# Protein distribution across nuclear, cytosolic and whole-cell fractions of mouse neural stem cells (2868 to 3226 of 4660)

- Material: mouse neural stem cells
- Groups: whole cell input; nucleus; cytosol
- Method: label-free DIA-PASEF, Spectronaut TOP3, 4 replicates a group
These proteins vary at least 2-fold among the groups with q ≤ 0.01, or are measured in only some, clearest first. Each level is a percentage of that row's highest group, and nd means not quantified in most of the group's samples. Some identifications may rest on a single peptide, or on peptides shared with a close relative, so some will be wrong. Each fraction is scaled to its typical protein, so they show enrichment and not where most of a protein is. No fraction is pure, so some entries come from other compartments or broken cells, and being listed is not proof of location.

gene name	accession	protein name	whole cell input	nucleus	cytosol
Polr1b	P70700	DNA-directed RNA polymerase I subunit RPA2	36	100	35
Pxn	Q8VI36	Paxillin	83	27	100
Anapc7	Q9WVM3	Anaphase-promoting complex subunit 7	44	100	34
Tceal5	Q8CCT4	Transcription elongation factor A protein-like 5	35	nd	100
Rpf2	Q9JJ80	Ribosome production factor 2 homolog	44	100	26
Rps16	P14131	Small ribosomal subunit protein uS9	60	32	100
Chchd2	Q9D1L0	Coiled-coil-helix-coiled-coil-helix domain-containing protein 2	95	35	100
Tmed2	Q9R0Q3	Transmembrane emp24 domain-containing protein 2	100	97	29
Tspan31	Q9CQ88	Tetraspanin-31	100	26	81
Mtor	Q9JLN9	Serine/threonine-protein kinase mTOR	79	36	100
Nthl1	O35980	Endonuclease III-like protein 1	26	100	21
Prr3	Q811B5	Proline-rich protein 3	43	100	23
Prl	P06879	Prolactin	34	100	28
Tspan14	Q8QZY6	Tetraspanin-14	70	100	34
Rad54l	P70270	DNA repair and recombination protein RAD54-like	62	100	34
Ovca2	Q9D7E3	Esterase OVCA2	46	31	100
Trps1	Q925H1	Zinc finger transcription factor Trps1	23	100	14
Zfand3	Q497H0	AN1-type zinc finger protein 3	37	nd	100
Prkag2	Q91WG5	5'-AMP-activated protein kinase subunit gamma-2	100	33	100
Upf2	A2AT37	Regulator of nonsense transcripts 2	63	36	100
Kctd5	Q8VC57	BTB/POZ domain-containing protein KCTD5	69	34	100
Farp1	F8VPU2	FERM, ARHGEF and pleckstrin domain-containing protein 1	49	100	30
Cstf2	Q8BIQ5	Cleavage stimulation factor subunit 2	41	100	34
Slc1a5	P51912	Neutral amino acid transporter B(0)	65	100	29
Slc6a6	O35316	Sodium- and chloride-dependent taurine transporter	75	100	34
Saysd1	Q8K190	SAYSvFN domain-containing protein 1	96	100	27
Scamp4	Q9JKV5	Secretory carrier-associated membrane protein 4	47	100	34
Ndn	P25233	Necdin	60	36	100
Smug1	Q6P5C5	Single-strand selective monofunctional uracil DNA glycosylase	80	33	100
Gxylt1	Q3UHH8	Glucoside xylosyltransferase 1	82	100	32
Taf6l	Q8R2K4	TAF6-like RNA polymerase II p300/CBP-associated factor-associated factor 65 kDa subunit 6L	45	100	40
Shank3	Q4ACU6	SH3 and multiple ankyrin repeat domains protein 3	55	26	100
Ralgps2	Q9ERD6	Ras-specific guanine nucleotide-releasing factor RalGPS2	88	33	100
Alg5	Q9DB25	Dolichyl-phosphate beta-glucosyltransferase	93	100	32
Adam10	O35598	Disintegrin and metalloproteinase domain-containing protein 10	71	100	35
Ago1	Q8CJG1	Protein argonaute-1	57	35	100
Mea1	Q64327	Male-enhanced antigen 1	79	25	100
Fgd4	Q91ZT5	FYVE, RhoGEF and PH domain-containing protein 4	79	33	100
Cdk12	Q14AX6	Cyclin-dependent kinase 12	45	100	30
Edc4	Q3UJB9	Enhancer of mRNA-decapping protein 4	64	39	100
Dsn1	Q9CYC5	Kinetochore-associated protein DSN1 homolog	57	100	32
Gpc6	Q9R087	Glypican-6	32	100	38
Csrp2	P97314	Cysteine and glycine-rich protein 2	67	29	100
Ybx2	Q9Z2C8	Y-box-binding protein 2	50	31	100
Prkag1	O54950	5'-AMP-activated protein kinase subunit gamma-1	87	35	100
Tada2a	Q8CHV6	Transcriptional adapter 2-alpha	34	100	21
Cd93	O89103	Complement component C1q receptor	66	100	26
Sptbn1	Q62261	Spectrin beta chain, non-erythrocytic 1	45	100	40
Cactin	Q9CS00	Splicing factor Cactin	36	100	33
Mycbp	Q9EQS3	c-Myc-binding protein	62	35	100
Cdca7	Q9D0M2	Cell division cycle-associated protein 7	66	100	28
Pds5b	Q4VA53	Sister chromatid cohesion protein PDS5 homolog B	27	50	100
Elf1	Q60775	ETS-related transcription factor Elf-1	33	100	nd
Mtrex	Q9CZU3	Exosome RNA helicase MTR4	38	100	43
Rnaseh2b	Q80ZV0	Ribonuclease H2 subunit B	75	41	100
Vapb	Q9QY76	Vesicle-associated membrane protein-associated protein B	70	100	31
Cnot4	Q8BT14	CCR4-NOT transcription complex subunit 4	100	32	75
Ddx50	Q99MJ9	ATP-dependent RNA helicase DDX50	38	100	31
Nisch	Q80TM9	Nischarin	73	40	100
Xrcc4	Q924T3	DNA repair protein XRCC4	58	35	100
Pir	Q9D711	Pirin	37	27	100
Vps37b	Q8R0J7	Vacuolar protein sorting-associated protein 37B	100	31	65
Dcaf10	A2AKB9	DDB1- and CUL4-associated factor 10	61	28	100
Zscan26	Q5RJ54	Zinc finger and SCAN domain-containing protein 26	45	100	37
Mcoln2	Q8K595	Mucolipin-2	24	100	27
E2f3	O35261	Transcription factor E2F3	47	100	35
Zbtb22	Q9Z0G7	Zinc finger and BTB domain-containing protein 22	30	100	nd
Fmr1	P35922	Fragile X messenger ribonucleoprotein 1	61	38	100
Mapre3	Q6PER3	Microtubule-associated protein RP/EB family member 3	75	34	100
Sesn3	Q9CYP7	Sestrin-3	65	31	100
Phpt1	Q9DAK9	14 kDa phosphohistidine phosphatase	34	nd	100
Gca	Q8VC88	Grancalcin	94	36	100
Gpx7	Q99LJ6	Glutathione peroxidase 7	69	100	29
Rps3	P62908	Small ribosomal subunit protein uS3	60	33	100
Nav1	Q8CH77	Neuron navigator 1	95	40	100
Brd2	Q7JJ13	Bromodomain-containing protein 2	35	100	32
Elavl3	Q60900	ELAV-like protein 3	35	100	48
Tbc1d8b	A3KGB4	TBC1 domain family member 8B	66	28	100
Orc1	Q9Z1N2	Origin recognition complex subunit 1	31	100	nd
Polr1g	Q76KJ5	DNA-directed RNA polymerase I subunit RPA34	37	100	34
Pla2g6	P97819	85/88 kDa calcium-independent phospholipase A2	37	100	28
Tom1	O88746	Target of Myb1 membrane trafficking protein	84	39	100
Xrcc5	P27641	X-ray repair cross-complementing protein 5	54	32	100
Homez	Q80W88	Homeobox and leucine zipper protein Homez	32	100	nd
Pou3f2	P31360	POU domain, class 3, transcription factor 2	26	100	nd
Ctnnbl1	Q9CWL8	Beta-catenin-like protein 1	48	100	37
Chst2	Q80WV3	Carbohydrate sulfotransferase 2	49	100	26
Phf8	Q80TJ7	Histone lysine demethylase PHF8	51	100	37
Exosc5	Q9CRA8	Exosome complex component RRP46	36	100	46
Rangrf	Q9JIB0	Ran guanine nucleotide release factor	52	25	100
Eid3	Q3V124	EP300-interacting inhibitor of differentiation 3	32	100	26
Ruvbl1	P60122	RuvB-like 1	34	100	55
Dennd2a	Q8C4S8	DENN domain-containing protein 2A	66	35	100
Rnf34	Q99KR6	E3 ubiquitin-protein ligase RNF34	97	30	100
Myof	Q69ZN7	Myoferlin	26	100	27
Pinx1	Q9CZX5	PIN2/TERF1-interacting telomerase inhibitor 1	20	100	22
G2e3	Q5RJY2	G2/M phase-specific E3 ubiquitin-protein ligase	26	100	nd
Srsf1	Q6PDM2	Serine/arginine-rich splicing factor 1	33	100	47
Mad2l1bp	Q9DCX1	MAD2L1-binding protein	36	100	33
Nup43	P59235	Nucleoporin Nup43	34	100	30
Med20	Q9R0X0	Mediator of RNA polymerase II transcription subunit 20	47	100	42
Eif2d	Q61211	Eukaryotic translation initiation factor 2D	66	36	100
Kifbp	Q6ZPU9	KIF-binding protein	53	36	100
Hspa5	P20029	Endoplasmic reticulum chaperone BiP	73	100	30
Vps28	Q9D1C8	Vacuolar protein sorting-associated protein 28 homolog	100	38	93
Bahd1	Q497V6	Bromo adjacent homology domain-containing 1 protein	44	100	19
Ei24	Q61070	Etoposide-induced protein 2.4	100	77	35
Nsa2	Q9CR47	Ribosome biogenesis protein NSA2 homolog	44	100	30
Hnrnpll	Q921F4	Heterogeneous nuclear ribonucleoprotein L-like	40	100	56
Vps33a	Q9D2N9	Vacuolar protein sorting-associated protein 33A	69	37	100
Pde1c	Q64338	Dual specificity calcium/calmodulin-dependent 3',5'-cyclic nucleotide phosphodiesterase 1C	72	25	100
U2af1	Q9D883	Splicing factor U2AF 35 kDa subunit	42	100	35
Nol11	Q8BJW5	Nucleolar protein 11	33	100	52
Stk10	O55098	Serine/threonine-protein kinase 10	47	100	30
Nsg2	P47759	Neuronal vesicle trafficking-associated protein 2	59	100	32
Ngdn	Q9DB96	Neuroguidin	44	100	35
Tars2	Q3UQ84	Threonine--tRNA ligase, mitochondrial	40	100	35
Fads2	Q9Z0R9	Acyl-CoA 6-desaturase	100	93	29
Cdon	Q32MD9	Cell adhesion molecule-related/down-regulated by oncogenes	44	100	31
Sh3bp1	P55194	SH3 domain-binding protein 1	49	100	33
Washc4	Q3UMB9	WASH complex subunit 4	84	37	100
Use1	Q9CQ56	Vesicle transport protein USE1	93	100	30
Fads1	Q920L1	Acyl-CoA (8-3)-desaturase	100	83	26
Wdr7	Q920I9	WD repeat-containing protein 7	74	35	100
Heatr6	Q6P1G0	HEAT repeat-containing protein 6	81	33	100
Ldb1	P70662	LIM domain-binding protein 1	49	100	34
Clcc1	Q99LI2	Chloride channel CLIC-like protein 1	100	90	24
Rabggtb	P53612	Geranylgeranyl transferase type-2 subunit beta	51	26	100
Hbs1l	Q69ZS7	HBS1-like protein	92	39	100
Igfbp2	P47877	Insulin-like growth factor-binding protein 2	100	30	86
Pecr	Q99MZ7	Peroxisomal trans-2-enoyl-CoA reductase	52	100	33
Madd	Q80U28	MAP kinase-activating death domain protein	29	100	27
Otub2	Q9CQX0	Ubiquitin thioesterase OTUB2	100	26	94
Polr1f	Q78WZ7	DNA-directed RNA polymerase I subunit RPA43	29	100	31
Fmnl3	Q6ZPF4	Formin-like protein 3	52	100	35
Pwwp3a	Q6DID5	PWWP domain-containing DNA repair factor 3A	38	100	26
Btbd8	D3YUB6	BTB/POZ domain-containing protein 8	61	30	100
Rabgef1	Q9JM13	Rab5 GDP/GTP exchange factor	73	29	100
Nfasc	Q810U3	Neurofascin	38	100	42
Irs1	P35569	Insulin receptor substrate 1	86	42	100
Rbbp7	Q60973	Histone-binding protein RBBP7	38	100	57
Gcc1	Q9D4H2	GRIP and coiled-coil domain-containing protein 1	93	34	100
Stn1	Q8K2X3	CST complex subunit STN1	65	39	100
Lsm14b	Q8CGC4	Protein LSM14 homolog B	72	42	100
Scyl1	Q9EQC5	N-terminal kinase-like protein	100	49	27
Klc2	O88448	Kinesin light chain 2	61	37	100
Dennd6a	Q8BH65	Protein DENND6A	78	40	100
Khdc4	Q3TCX3	KH homology domain-containing protein 4	63	100	31
Hm13	Q9D8V0	Signal peptide peptidase	85	100	27
Sgo1	Q9CXH7	Shugoshin 1	24	100	nd
Unc45a	Q99KD5	Protein unc-45 homolog A	64	36	100
Ift27	Q9D0P8	Intraflagellar transport protein 27 homolog	61	33	100
Mpst	Q99J99	3-mercaptopyruvate sulfurtransferase	86	35	100
Foxp2	P58463	Forkhead box protein P2	38	100	nd
mt-Nd2	P03893	NADH-ubiquinone oxidoreductase chain 2	100	66	27
Atxn7l3	A2AWT3	Ataxin-7-like protein 3	28	100	30
Amfr	Q9R049	E3 ubiquitin-protein ligase AMFR	100	93	26
Bnip1	Q6QD59	Vesicle transport protein SEC20	90	100	33
Spindoc	Q05AH6	Spindlin interactor and repressor of chromatin-binding protein	20	100	16
Pex12	Q8VC48	Peroxisome assembly protein 12	55	100	23
Gtf3c6	Q9D8P7	General transcription factor 3C polypeptide 6	42	100	31
Pnpo	Q91XF0	Pyridoxine-5'-phosphate oxidase	55	25	100
Nln	Q91YP2	Neurolysin, mitochondrial	73	38	100
Romo1	P60603	Reactive oxygen species modulator 1	100	25	44
Cnpy3	Q9DAU1	Protein canopy homolog 3	87	100	23
Bmpr2	O35607	Bone morphogenetic protein receptor type-2	52	100	35
Inppl1	Q6P549	Phosphatidylinositol 3,4,5-trisphosphate 5-phosphatase 2	100	40	96
Cpsf3	Q9QXK7	Cleavage and polyadenylation specificity factor subunit 3	44	100	39
Ubxn6	Q99PL6	UBX domain-containing protein 6	74	39	100
Map1s	Q8C052	Microtubule-associated protein 1S	45	34	100
Rer1	Q9CQU3	Protein RER1	65	100	37
Impact	O55091	Protein IMPACT	47	nd	100
Pcmtd2	Q8BHD8	Protein-L-isoaspartate O-methyltransferase domain-containing protein 2	50	18	100
Phc3	Q8CHP6	Polyhomeotic-like protein 3	40	100	28
Klf12	O35738	Krueppel-like factor 12	61	100	23
Ythdc2	B2RR83	3'-5' RNA helicase YTHDC2	60	39	100
Wdr12	Q9JJA4	Ribosome biogenesis protein WDR12	57	36	100
Wnk1	P83741	Serine/threonine-protein kinase WNK1	86	39	100
Repin1	Q5U4E2	DNA-binding protein REPIN1	52	31	100
Pip4k2b	Q80XI4	Phosphatidylinositol 5-phosphate 4-kinase type-2 beta	70	38	100
Mlst8	Q9DCJ1	Target of rapamycin complex subunit LST8	62	37	100
Ascc1	Q9D8Z1	Activating signal cointegrator 1 complex subunit 1	68	28	100
Plekhf1	Q3TB82	Pleckstrin homology domain-containing family F member 1	43	26	100
Sf1	Q64213	Splicing factor 1	54	100	37
Smpd2	O70572	Sphingomyelin phosphodiesterase 2	95	100	26
Tollip	Q9QZ06	Toll-interacting protein	75	37	100
Zfhx2	Q2MHN3	Zinc finger homeobox protein 2	17	100	nd
Zbtb9	Q8CDC7	Zinc finger and BTB domain-containing protein 9	60	100	19
Sgsm1	Q8BPQ7	Small G protein signaling modulator 1	52	20	100
Fam111a	Q9D2L9	Serine protease FAM111A	33	100	42
Rnf25	Q9QZR0	E3 ubiquitin-protein ligase RNF25	69	38	100
Rbms2	Q8VC70	RNA-binding motif, single-stranded-interacting protein 2	61	36	100
Rbbp6	P97868	E3 ubiquitin-protein ligase RBBP6	43	100	41
Numb	Q9QZS3	Protein numb homolog	46	100	33
Naa40	Q8VE10	N-alpha-acetyltransferase 40	27	100	30
Itpk1	Q8BYN3	Inositol-tetrakisphosphate 1-kinase	67	27	100
Trp53i11	Q4QQM4	Tumor protein p53-inducible protein 11	83	100	30
Pigu	Q8K358	GPI-anchor transamidase component PIGU	100	94	31
Rps12	P63323	Small ribosomal subunit protein eS12	67	33	100
Dnajc7	Q9QYI3	DnaJ homolog subfamily C member 7	100	34	72
Xrcc6	P23475	X-ray repair cross-complementing protein 6	53	36	100
Rchy1	Q9CR50	RING finger and CHY zinc finger domain-containing protein 1	51	34	100
Rrs1	Q9CYH6	Ribosome biogenesis regulatory protein homolog	50	100	28
Polr2i	P60898	DNA-directed RNA polymerase II subunit RPB9	21	100	19
Gprasp3	Q6PB60	G protein-coupled receptor associated sorting protein 3	82	36	100
Gpalpp1	Q69ZC8	GPALPP motifs-containing protein 1	73	35	100
Tm9sf3	Q9ET30	Transmembrane 9 superfamily member 3	100	87	29
Ecd	Q9CS74	Protein ecdysoneless homolog	96	34	100
Ncln	Q8VCM8	BOS complex subunit NCLN	100	97	25
Ormdl1	Q921I0	ORM1-like protein 1	87	100	31
Klf3	Q60980	Krueppel-like factor 3	53	100	27
Itpkc	Q7TS72	Inositol-trisphosphate 3-kinase C	100	27	95
Gtf2f2	Q8R0A0	General transcription factor IIF subunit 2	65	37	100
Nsdhl	Q9R1J0	Sterol-4-alpha-carboxylate 3-dehydrogenase, decarboxylating	100	82	26
Bsg	P18572	Basigin	69	100	36
Snrpd1	P62315	Small nuclear ribonucleoprotein Sm D1	36	100	40
Ddx55	Q6ZPL9	ATP-dependent RNA helicase DDX55	62	39	100
Tmem39b	Q810L4	Transmembrane protein 39B	86	100	31
Sav1	Q8VEB2	Protein salvador homolog 1	55	100	36
Sec23a	Q01405	Protein transport protein Sec23A	82	38	100
Sirpa	P97797	Tyrosine-protein phosphatase non-receptor type substrate 1	49	100	32
Tbc1d9b	Q5SVR0	TBC1 domain family member 9B	100	31	78
Med19	Q8C1S0	Mediator of RNA polymerase II transcription subunit 19	42	100	31
Znhit2	Q9QY66	Zinc finger HIT domain-containing protein 2	60	34	100
Rxrb	P28704	Retinoic acid receptor RXR-beta	51	100	35
Lipt2	Q9D009	Octanoyl-[acyl-carrier-protein]:protein N-octanoyltransferase LIPT2, mitochondrial	56	100	34
Pakap	O54931	PALM2-AKAP2 fusion protein	41	100	35
Rnf170	Q8CBG9	E3 ubiquitin-protein ligase RNF170	62	100	23
Msh2	P43247	DNA mismatch repair protein Msh2	69	41	100
Grtp1	Q9D3N8	Growth hormone-regulated TBC protein 1	48	100	32
Znf131	Q8K3J5	Zinc finger protein 131	33	100	26
Abhd16a	Q9Z1Q2	Phosphatidylserine lipase ABHD16A	88	100	26
Mcat	Q8R3F5	Malonyl-CoA-acyl carrier protein transacylase, mitochondrial	46	100	30
Wdfy2	Q8BUB4	WD repeat and FYVE domain-containing protein 2	80	25	100
Znf608	Q56A10	Zinc finger protein 608	41	100	34
Ythdf3	Q8BYK6	YTH domain-containing family protein 3	76	33	100
Crtap	Q9CYD3	Cartilage-associated protein	62	100	31
Smap2	Q7TN29	Stromal membrane-associated protein 2	100	33	43
Med1	Q925J9	Mediator of RNA polymerase II transcription subunit 1	48	100	39
Cdk5rap3	Q99LM2	CDK5 regulatory subunit-associated protein 3	49	100	27
Rab11fip1	Q9D620	Rab11 family-interacting protein 1	43	100	33
Glipr2	Q9CYL5	Golgi-associated plant pathogenesis-related protein 1	40	100	31
Cdt1	Q8R4E9	DNA replication factor Cdt1	55	100	38
Gtf2e2	Q9D902	General transcription factor IIE subunit 2	83	44	100
Uxs1	Q91XL3	UDP-glucuronic acid decarboxylase 1	65	100	31
Pbx1	P41778	Pre-B-cell leukemia transcription factor 1	55	100	38
Capzb	P47757	F-actin-capping protein subunit beta	57	38	100
Ttll13	A4Q9F6	Tubulin polyglutamylase TTLL13	21	100	nd
Gna14	P30677	Guanine nucleotide-binding protein subunit alpha-14	41	100	25
Clspn	Q80YR7	Claspin	53	100	38
Rbm7	Q9CQT2	RNA-binding protein 7	35	100	36
Pura	P42669	Transcriptional activator protein Pur-alpha	56	33	100
Ptgis	O35074	Prostacyclin synthase	80	100	27
Tcaf1	Q8BNE1	TRPM8 channel-associated factor 1	63	34	100
Med17	Q8VCD5	Mediator of RNA polymerase II transcription subunit 17	45	100	35
Tfdp1	Q08639	Transcription factor Dp-1	56	100	40
Acta1	P68134	Actin, alpha skeletal muscle	50	38	100
Snip1	Q8BIZ6	Smad nuclear-interacting protein 1	35	100	54
Pcbp3	P57722	Poly(rC)-binding protein 3	42	100	44
Mitd1	Q8VDV8	MIT domain-containing protein 1	58	21	100
Zswim8	Q3UHH1	Zinc finger SWIM domain-containing protein 8	94	37	100
Mob4	Q6PEB6	MOB-like protein phocein	89	38	100
Galnt7	Q80VA0	N-acetylgalactosaminyltransferase 7	91	100	32
Mtnap1	Q6PIX9	Mitochondrial nucleoid-associated protein 1	32	100	27
Srbd1	Q497V5	S1 RNA-binding domain-containing protein 1	32	100	37
Isyna1	Q9JHU9	Inositol-3-phosphate synthase 1	32	100	58
Abhd12	Q99LR1	Lysophosphatidylserine lipase ABHD12	73	100	30
Wdr41	Q3UDP0	WD repeat-containing protein 41	100	36	79
Cmtr1	Q9DBC3	Cap-specific mRNA (nucleoside-2'-O-)-methyltransferase 1	80	41	100
Edem3	Q2HXL6	ER degradation-enhancing alpha-mannosidase-like protein 3	69	100	29
Tmem165	P52875	Putative divalent cation/proton antiporter TMEM165	100	61	32
Naa35	Q6PHQ8	N-alpha-acetyltransferase 35, NatC auxiliary subunit	67	40	100
Ap3d1	O54774	AP-3 complex subunit delta-1	98	40	100
Bola2	Q8BGS2	BolA-like protein 2	42	30	100
Dhx15	O35286	ATP-dependent RNA helicase DHX15	37	100	50
Zfp60	P16374	Zinc finger protein 60	43	100	33
Cenpc	P49452	Centromere protein C	31	100	34
Wdr46	Q9Z0H1	WD repeat-containing protein 46	26	100	37
Smad1	P70340	Mothers against decapentaplegic homolog 1	97	100	36
Tcf4	Q60722	Transcription factor 4	80	100	35
Nacc2	Q9DCM7	Nucleus accumbens-associated protein 2	42	100	26
Zscan21	Q07231	Zinc finger and SCAN domain-containing protein 21	50	100	34
Pou3f4	P62515	POU domain, class 3, transcription factor 4	39	100	nd
Cyp20a1	Q8BKE6	Cytochrome P450 20A1	100	98	29
Proser1	Q5PRE5	Proline and serine-rich protein 1	69	100	40
Rlig1	Q8BHN7	RNA ligase 1	52	16	100
Cnih1	O35372	Protein cornichon homolog 1	100	58	26
Arf6	P62331	ADP-ribosylation factor 6	100	89	37
Etv3	Q8R4Z4	ETS translocation variant 3	53	100	28
Supt7l	Q9CZV5	STAGA complex 65 subunit gamma	47	100	43
Stx17	Q9D0I4	Syntaxin-17	69	100	36
Tdrd9	Q14BI7	ATP-dependent RNA helicase TDRD9	25	100	67
Tbc1d2b	Q3U0J8	TBC1 domain family member 2B	40	100	29
Acot8	P58137	Acyl-coenzyme A thioesterase 8	56	100	33
Ak6	Q8VCP8	Adenylate kinase isoenzyme 6	52	29	100
Znf664	Q4VA44	Zinc finger protein 664	52	100	29
Tmem41a	Q9D8U2	Transmembrane protein 41A	75	100	34
Wbp2	P97765	WW domain-binding protein 2	52	23	100
Polr2m	Q6P6I6	DNA-directed RNA polymerase II subunit GRINL1A	64	31	100
Tle1	Q62440	Transducin-like enhancer protein 1	78	20	100
Flot2	Q60634	Flotillin-2	30	100	30
Pusl1	A2ADA5	tRNA pseudouridine synthase-like 1	44	100	38
Senp3	Q9EP97	Sentrin-specific protease 3	50	100	31
Pon3	Q62087	Serum paraoxonase/lactonase 3	66	100	23
Gli2	Q0VGT2	Zinc finger protein GLI2	47	100	36
Fkbpl	O35450	FK506-binding protein-like	84	36	100
Ncstn	P57716	Nicastrin	78	100	33
Ajuba	Q91XC0	LIM domain-containing protein ajuba	67	28	100
Atp1b3	P97370	Sodium/potassium-transporting ATPase subunit beta-3	63	100	38
Cntnap2	Q9CPW0	Contactin-associated protein-like 2	84	100	26
Phospho2	Q9D9M5	Pyridoxal phosphate phosphatase PHOSPHO2	46	nd	100
Ube2e1	P52482	Ubiquitin-conjugating enzyme E2 E1	68	27	100
Stam2	O88811	Signal transducing adapter molecule 2	100	37	91
Gdpd1	Q9CRY7	Lysophospholipase D GDPD1	100	91	28
Tm2d2	Q8R0I4	TM2 domain-containing protein 2	73	100	34
Mllt3	A2AM29	Protein AF-9	46	100	34
Pisd	Q8BSF4	Phosphatidylserine decarboxylase proenzyme, mitochondrial	52	100	39
Prxl2b	Q9DB60	Prostamide/prostaglandin F synthase	100	34	71
Crlf3	Q9Z2L7	Cytokine receptor-like factor 3	56	18	100
Sar1b	Q9CQC9	Small COPII coat GTPase SAR1B	100	51	29
Snapc2	Q91XA5	snRNA-activating protein complex subunit 2	59	100	31
Tfam	P40630	Transcription factor A, mitochondrial	45	100	30
Tomm20	Q9DCC8	Mitochondrial import receptor subunit TOM20 homolog	36	100	29
Rab28	Q99KL7	Ras-related protein Rab-28	63	24	100
Aff3	P51827	AF4/FMR2 family member 3	43	100	27
Map4	P27546	Microtubule-associated protein 4	57	37	100
Cc2d1a	Q8K1A6	Coiled-coil and C2 domain-containing protein 1A	46	100	38
Pf4	Q9Z126	Platelet factor 4	55	100	40
Polr2e	Q80UW8	DNA-directed RNA polymerases I, II, and III subunit RPABC1	35	100	50
Adat3	Q6PAT0	Probable inactive tRNA-specific adenosine deaminase-like protein 3	44	23	100
Gga2	Q6P5E6	ADP-ribosylation factor-binding protein GGA2	100	24	46
Rsbn1	Q80T69	Lysine-specific demethylase 9	60	35	100
Znf580	Q9DB38	Zinc finger protein 580	51	100	32
Atpaf2	Q91YY4	ATP synthase mitochondrial F1 complex assembly factor 2	36	100	32
Psme3ip1	Q91WE2	PSME3-interacting protein	69	25	100
Atp2b4	Q6Q477	Plasma membrane calcium-transporting ATPase 4	52	100	33
Bach2	P97303	Transcription regulator protein BACH2	46	100	41
Ccar2	Q8VDP4	Cell cycle and apoptosis regulator protein 2	42	100	44
Cyb5r3	Q9DCN2	NADH-cytochrome b5 reductase 3	86	100	33
Ttk	P35761	Dual specificity protein kinase TTK	100	72	35
Rbm8a	Q9CWZ3	RNA-binding protein 8A	35	100	50
Ube2i	P63280	SUMO-conjugating enzyme UBC9	52	41	100
Scaf1	Q5U4C3	Splicing factor, arginine/serine-rich 19	40	100	41
Ddt	O35215	D-dopachrome decarboxylase	36	nd	100
Golga2	Q921M4	Golgin subfamily A member 2	60	100	44
Ccdc177	Q3UHB8	Coiled-coil domain-containing protein 177	37	100	41
Ptprj	Q64455	Receptor-type tyrosine-protein phosphatase eta	54	100	23
Cdkn1b	P46414	Cyclin-dependent kinase inhibitor 1B	34	17	100
Peg3	Q3URU2	Paternally-expressed gene 3 protein	60	37	100
Slc22a23	Q3UHH2	Solute carrier family 22 member 23	53	100	28
Tceal3	Q8R0A5	Transcription elongation factor A protein-like 3	65	32	100
Rnf220	Q6PDX6	E3 ubiquitin-protein ligase Rnf220	59	33	100
Pdia5	Q921X9	Protein disulfide-isomerase A5	46	100	28
Clasp2	Q8BRT1	CLIP-associating protein 2	74	39	100
Ppie	Q9QZH3	Peptidyl-prolyl cis-trans isomerase E	39	100	54
Rbm12b1	Q80YR9	RNA-binding protein 12B-A	50	100	37
Sirt2	Q8VDQ8	NAD-dependent protein deacetylase sirtuin-2	100	41	100
Kat14	Q8CID0	Cysteine-rich protein 2-binding protein	50	100	32
Skp2	Q9Z0Z3	S-phase kinase-associated protein 2	69	41	100